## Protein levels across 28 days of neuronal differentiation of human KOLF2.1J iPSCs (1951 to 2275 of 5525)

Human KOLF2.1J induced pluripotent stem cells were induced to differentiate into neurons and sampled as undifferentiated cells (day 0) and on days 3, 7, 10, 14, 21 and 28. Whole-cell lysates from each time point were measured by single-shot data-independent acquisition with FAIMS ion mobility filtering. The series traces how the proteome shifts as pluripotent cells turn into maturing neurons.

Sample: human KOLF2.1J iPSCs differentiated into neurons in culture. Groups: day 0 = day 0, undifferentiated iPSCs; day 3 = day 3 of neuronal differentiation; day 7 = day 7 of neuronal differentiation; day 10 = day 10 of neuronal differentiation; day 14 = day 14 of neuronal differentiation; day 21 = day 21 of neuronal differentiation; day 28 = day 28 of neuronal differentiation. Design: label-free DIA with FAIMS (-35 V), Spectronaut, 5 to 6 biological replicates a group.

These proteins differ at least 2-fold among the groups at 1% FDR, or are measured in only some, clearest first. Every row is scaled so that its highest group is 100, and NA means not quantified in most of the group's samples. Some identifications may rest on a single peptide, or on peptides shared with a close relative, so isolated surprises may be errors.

Symbol,day 0,day 3,day 7,day 10,day 14,day 21,day 28
TIMMDC1,100,77,32,33,30,24,15
STMN3,29,36,57,87,78,84,100
POLR3E,100,73,52,41,37,32,28
RPS18,100,75,28,21,24,20,17
CRBN,31,55,63,88,95,93,100
RBBP7,98,100,49,33,28,24,22
NOP9,100,79,58,33,32,33,25
ARHGAP32,25,100,76,73,68,64,59
PALD1,100,91,32,22,15,20,26
XPC,66,100,63,40,35,33,30
POLR2G,100,86,37,26,28,28,24
SCAI,39,33,54,54,76,90,100
NSL1,75,100,33,18,14,10,NA
DOCK7,40,51,100,96,95,93,79
VRK1,63,100,51,30,26,23,26
CLU,100,29,7,30,46,31,32
OAT,100,35,48,59,55,50,56
FBXL12,65,100,60,39,30,27,19
PLOD3,100,82,38,26,24,31,19
RSBN1,32,78,100,72,58,55,40
ATP2B2,NA,NA,20,35,59,79,100
ELP2,100,61,24,17,16,23,29
NDC1,100,75,63,41,37,40,30
CCDC93,22,33,52,59,71,69,100
VASH1,NA,24,86,100,79,72,86
CNTNAP2,39,24,47,59,77,100,89
PRKCG,17,24,89,100,85,72,NA
PRXL2A,21,32,70,62,58,83,100
KDM5C,61,100,54,41,27,27,20
ZNF195,100,63,31,23,20,20,15
POLR1G,100,52,27,25,21,19,21
AHNAK,100,50,13,14,13,15,28
HOOK3,22,48,62,100,95,96,95
ATP8A2,16,21,19,36,67,76,100
PAPSS2,100,26,29,39,35,30,22
FADS2,100,40,66,42,35,41,35
ATCAY,11,18,37,60,89,100,77
DTX2,100,49,42,31,20,25,NA
POLR3G,100,8,NA,NA,NA,63,NA
RIPK1,100,45,30,33,26,22,19
APOO,26,22,51,57,78,90,100
SLC25A3,36,47,100,82,81,90,85
ESRP2,100,4,7,19,23,18,16
CNOT3,100,80,41,50,41,28,19
THNSL1,39,52,51,75,90,100,93
NUB1,98,100,61,46,36,30,22
MPG,81,100,60,44,34,29,35
RASA4B/RASA4,14,86,100,65,51,42,27
INTS4,82,100,61,41,34,38,29
GEMIN4,100,71,41,33,24,27,28
RPS20,100,64,44,37,33,33,34
CSNK1E,37,49,79,93,100,86,80
A0A1W2PNV4,28,36,66,82,100,92,87
SPART,100,20,NA,NA,NA,NA,9
ATL2,43,41,91,74,79,92,100
PSMG1,100,80,28,30,30,29,28
REEP2,NA,NA,29,90,94,100,30
UNC5B,21,29,34,38,88,36,100
FAM83E,18,8,100,82,38,63,78
WBP11,100,96,79,58,29,39,42
TRABD,100,79,65,32,32,33,14
PPP4R3A,88,100,62,55,44,36,33
NLRP7,100,72,41,38,33,34,36
NOLC1,100,60,19,21,20,24,19
NUP54,93,100,76,65,56,49,41
ZNF687,100,93,88,51,41,37,34
MTMR9,35,63,99,99,90,100,87
ITGA3,48,20,32,33,50,72,100
EIF3M,100,70,40,43,35,35,27
PHLPP1,100,76,26,25,16,17,NA
PPP2R5D,41,58,56,73,85,86,100
MT-ATP8,7,8,43,45,72,79,100
POGLUT3,100,98,29,23,13,26,16
ISG20L2,4,5,28,32,45,60,100
PIP4P1,18,34,58,49,54,63,100
HSD17B4,100,62,53,39,34,35,35
UGP2,100,39,34,36,35,34,41
KCT2,100,36,34,14,22,17,NA
SLC25A13,39,51,100,81,82,88,97
PAK2,29,47,74,100,99,83,84
RIOK2,91,100,33,30,20,17,12
RHOT1,25,33,67,60,68,83,100
AFG2B,85,100,58,40,34,34,36
WARS1,43,35,43,59,70,53,100
TTC39C,100,19,20,31,36,43,35
KCTD14,100,8,NA,NA,NA,NA,NA
SYPL1,100,47,14,11,NA,NA,NA
SMARCA1,65,100,90,65,54,40,28
HDAC1,51,100,60,34,32,34,10
BRAT1,100,75,23,26,24,25,19
ADAMTS4,26,36,100,47,32,31,NA
GTF3C4,72,100,85,65,55,47,29
CCDC120,19,NA,53,73,76,81,100
RPL5,100,65,52,44,38,39,36
EBF2,NA,100,96,58,31,26,NA
PUM3,100,73,38,20,16,14,19
MCC,48,100,85,69,42,28,28
RAB33B,26,24,30,56,97,75,100
NUP155,81,100,87,58,51,50,40
HNRNPA0,14,20,100,84,81,70,70
ASTN2,NA,20,29,31,50,100,92
YPEL5,70,100,58,40,36,42,23
PTK7,90,100,48,38,39,40,34
RPS10,100,67,41,33,30,30,34
WDR43,100,73,50,35,33,38,31
FDXR,41,85,100,79,68,64,52
FKBP5,100,85,32,29,30,31,27
NOVA2,18,45,82,100,85,60,77
NADK2,33,58,62,75,76,82,100
LRP1,59,39,95,84,100,98,82
MTRF1,100,89,33,31,29,21,20
CC2D1A,99,40,38,50,60,79,100
S100A13,37,92,79,100,66,47,28
AAR2,100,88,42,44,39,34,23
KLF16,100,63,19,14,NA,NA,NA
PFAS,100,65,39,43,42,38,31
WDCP,100,59,31,39,40,42,32
LGMN,100,88,32,23,23,26,23
SP2,56,100,70,48,33,28,31
SNX5,100,67,25,25,25,23,39
GALNT2,100,73,54,38,33,36,34
CENPQ,16,16,7,NA,100,100,87
QTRT2,100,60,34,32,26,27,18
SLC25A20,18,79,100,77,92,69,31
ZNF445,24,60,100,76,73,76,55
SMARCD2,100,95,69,27,18,19,14
BTN2A1,19,49,72,81,84,92,100
MINDY3,35,47,57,72,75,83,100
MTMR14,100,84,57,54,46,45,32
RRP7A,100,77,43,27,28,29,27
CNOT7,100,91,54,55,45,37,30
LDB3,100,71,68,66,39,17,10
TRIM32,64,38,46,63,80,90,100
CEP170B,34,9,100,33,51,71,95
SPAG7,100,84,30,38,23,25,19
NCKIPSD,100,59,31,37,31,27,28
MINDY1,35,21,44,93,100,96,79
PTPRR,NA,NA,NA,NA,11,61,100
HERC1,9,14,74,100,18,100,85
TRIP13,100,79,25,15,18,10,12
AP3M2,26,33,49,55,78,91,100
LARP7,35,100,86,56,47,43,44
ACTR5,100,81,52,46,42,40,38
AP2A1,50,39,46,58,78,93,100
CYB5R2,15,22,54,83,100,83,85
TDRP,100,9,NA,NA,NA,NA,NA
ARHGAP8,100,8,NA,NA,NA,NA,NA
DOP1B,26,82,100,93,82,94,87
ZNF347,100,89,59,23,28,NA,NA
YME1L1,100,89,89,65,55,53,42
SCD,100,58,39,21,20,24,39
PCOLCE2,21,100,41,39,40,61,80
DHX29,100,70,32,37,33,37,29
CENPB,28,76,100,67,48,40,18
POLR3C,100,84,29,19,18,21,30
DDX3Y,100,52,46,42,38,39,33
TRAPPC14,10,24,39,69,67,100,61
KMT2D,89,100,72,52,39,32,23
SAMHD1,100,34,30,44,56,65,73
MANBA,100,55,33,32,31,28,26
SUV39H2,54,100,99,53,42,18,NA
STK10,72,100,63,40,16,11,12
AGO2,100,54,34,43,49,49,48
MAOB,31,29,NA,NA,NA,52,100
PHLDB2,80,100,3,21,20,NA,NA
GDPD5,NA,16,19,31,66,94,100
TMPO,71,100,83,55,42,33,41
RPL4,100,69,30,25,24,26,26
ATP1A2,13,5,27,38,100,52,64
ACTR10,27,53,60,92,100,92,83
PHF5A,93,100,91,71,52,43,40
UBXN6,45,34,50,72,82,80,100
PFKL,46,47,42,50,57,83,100
HCFC1,89,100,77,65,53,49,41
HNRNPK,25,33,31,26,100,90,89
ALDH16A1,77,100,93,83,56,43,35
MMADHC,100,50,25,19,17,16,NA
ZFYVE26,26,34,67,67,86,100,93
CS,42,45,63,87,89,97,100
CD276,42,37,96,92,97,100,91
NPTX1,2,32,36,51,65,34,100
FBXL20,13,42,100,88,95,100,89
IDH1,46,28,72,73,97,100,96
CD151,21,48,100,51,68,78,65
TDP1,100,84,44,38,33,34,29
EBNA1BP2,100,74,59,36,28,26,25
CRLF3,100,78,56,52,45,27,24
RAB12,29,25,38,54,68,78,100
ZDHHC5,33,32,38,50,67,80,100
TMTC4,NA,16,60,100,69,69,31
ROCK1,63,70,72,100,64,28,15
AHDC1,37,91,100,65,50,51,39
MARCHF5,25,44,100,74,78,82,81
LCK,100,6,NA,NA,NA,NA,NA
DNPH1,87,68,30,54,77,94,100
H3BNC9,100,56,44,38,35,34,33
NANS,44,51,50,68,79,86,100
EP400,69,100,77,48,42,40,35
H1-10,11,64,100,72,56,43,40
LIMD1,100,76,21,24,30,31,31
CDCA3,100,18,NA,NA,NA,NA,NA
LSS,42,51,98,80,79,92,100
FNDC3A,31,100,94,59,57,60,59
MAPK8,27,60,89,94,98,91,100
PANX1,30,27,51,51,54,83,100
NDUFAF3,31,41,75,85,100,80,54
GGPS1,27,26,39,76,100,87,81
NRM,37,82,100,66,56,47,32
ZNF768,24,46,100,79,76,66,57
ADARB1,23,47,83,92,100,100,76
CDC6,100,13,NA,NA,NA,NA,NA
FRG1,51,100,75,50,35,28,36
KLHL3,32,18,NA,47,69,100,83
OXSR1,41,73,84,95,100,89,98
ESYT1,100,64,60,41,40,43,40
PLPP7,24,79,100,97,99,89,80
MRAS,NA,NA,38,49,72,79,100
PARK7,33,29,52,85,95,100,100
CCNB1,100,8,NA,NA,NA,NA,NA
PCSK2,NA,NA,NA,36,75,100,98
CMSS1,81,100,69,46,38,31,34
PCNP,100,97,63,68,50,40,43
WRN,48,45,5,100,NA,NA,NA
PACC1,15,27,100,51,53,52,70
DHX38,68,100,64,50,37,37,37
KCND2,NA,NA,NA,36,70,96,100
F11R,100,12,NA,NA,NA,NA,NA
FAAH,21,17,15,37,48,85,100
CDK8,62,100,44,37,30,31,29
PAPOLG,100,89,46,42,36,29,30
CLASP1,37,52,90,100,92,94,83
AGO4,NA,29,46,83,82,94,100
ZNF106,100,38,10,8,7,NA,NA
HSP90AB1,100,57,32,39,45,34,38
HEXIM1,100,79,47,48,32,27,29
AP3S2,100,13,NA,25,52,33,28
DUSP19,27,65,68,96,98,100,86
GPT2,100,42,65,62,61,39,49
ZNF598,100,91,52,46,34,35,35
OLFML2B,23,81,100,48,42,46,47
CLK2,100,83,43,28,21,24,NA
RAB24,22,36,36,37,50,84,100
TRMT1,100,35,21,16,20,22,20
SLC12A4,100,99,57,16,17,18,NA
FKBP1B,21,NA,22,40,76,100,76
NIPA1,NA,8,59,70,83,100,54
NUP93,97,100,81,59,52,51,43
CFAP298,100,76,20,18,14,19,19
NAA15,100,74,36,44,49,43,45
ACTR2,48,42,63,87,98,99,100
NPTN,13,33,93,85,100,92,74
QPRT,30,48,53,93,100,82,58
SNRNP40,86,100,82,64,58,51,42
EXOSC6,87,100,51,51,44,35,29
TMF1,100,62,26,28,20,25,50
YEATS2,82,100,50,39,35,39,31
EGLN1,20,41,29,40,50,73,100
CDK9,87,100,66,42,34,37,19
PPP2R5E,43,41,60,72,79,91,100
MAP3K12,NA,NA,33,66,79,92,100
PPTC7,21,20,55,100,98,95,69
PHF21B,26,19,30,49,48,51,100
SCAMP2,100,85,43,45,41,32,32
ARMCX4,100,17,31,44,44,44,56
RYBP,100,61,27,25,21,15,20
GGT7,25,30,38,57,89,100,90
HEBP1,100,46,27,34,41,51,52
ANAPC7,100,85,50,47,45,37,32
FGD4,37,76,89,100,89,95,89
TIPRL,36,44,48,75,91,96,100
PPIF,100,60,30,34,27,23,17
INSR,45,23,57,76,100,97,72
HSPA13,37,62,95,82,89,89,100
CEP85,20,20,33,40,88,82,100
DVL2,73,100,44,45,33,33,26
CTSC,100,50,27,23,14,25,30
SAP30BP,100,65,69,17,15,9,20
H2BC1,4,14,100,39,70,68,34
SARS1,34,46,60,77,85,78,100
CLSTN2,11,6,18,29,30,62,100
BTBD8,NA,NA,21,29,43,71,100
PIP5K1C,31,40,55,65,74,83,100
NUP98,87,100,90,58,53,50,42
CACYBP,88,100,36,36,30,29,39
FNBP1,27,24,51,63,66,70,100
H1-3,60,97,100,57,41,29,28
MSH3,86,100,61,49,41,42,36
GALK1,37,100,83,69,58,50,48
ING5/ING4,92,100,67,20,21,12,NA
PDXDC1,100,43,37,37,36,38,36
VKORC1L1,42,34,65,80,92,100,100
KIAA1143,100,36,11,10,8,8,NA
CWC22,100,81,50,25,20,23,25
TOPBP1,100,73,19,23,13,19,12
SF3A1,100,100,65,57,43,36,34
TCP11L1,21,24,54,90,98,100,64
MORF4L1,100,57,34,24,18,19,11
VPS29,45,43,54,84,87,92,100
ITSN1,51,41,54,68,76,87,100
OPA1,40,43,78,76,84,96,100
PYGM,59,20,62,100,74,54,33
PDIA6,63,100,71,61,52,41,38
TANC1,85,100,42,24,15,NA,NA
CDKAL1,100,68,38,29,28,31,35
NDUFS2,36,45,100,79,79,80,84
CDR2L,44,24,81,100,97,97,80
HYCC2,NA,14,47,60,55,85,100
SH2B1,35,45,67,84,88,100,98
PRR14L,20,22,35,36,55,100,78
ANAPC1,100,81,52,41,42,41,30
CHST8,19,79,100,79,61,55,82
RNF2,100,96,72,58,45,40,35
ACADVL,35,97,100,77,66,69,69
MAP4K4,42,42,75,83,89,95,100
VWA5B2,NA,90,89,85,100,61,43
RHOG,100,63,37,26,27,24,25
ZCCHC8,100,99,55,51,41,31,31
NUDT5,89,100,75,80,67,50,43
ETFA,41,61,75,93,100,95,79
SUV39H1,100,81,12,NA,NA,NA,NA
ZNF608,32,56,38,40,51,88,100
PRRC2C,100,67,40,39,34,24,30
PPM1G,100,64,37,39,37,32,37
RECQL5,100,54,22,22,22,25,16
SLC44A1,100,95,53,28,34,38,33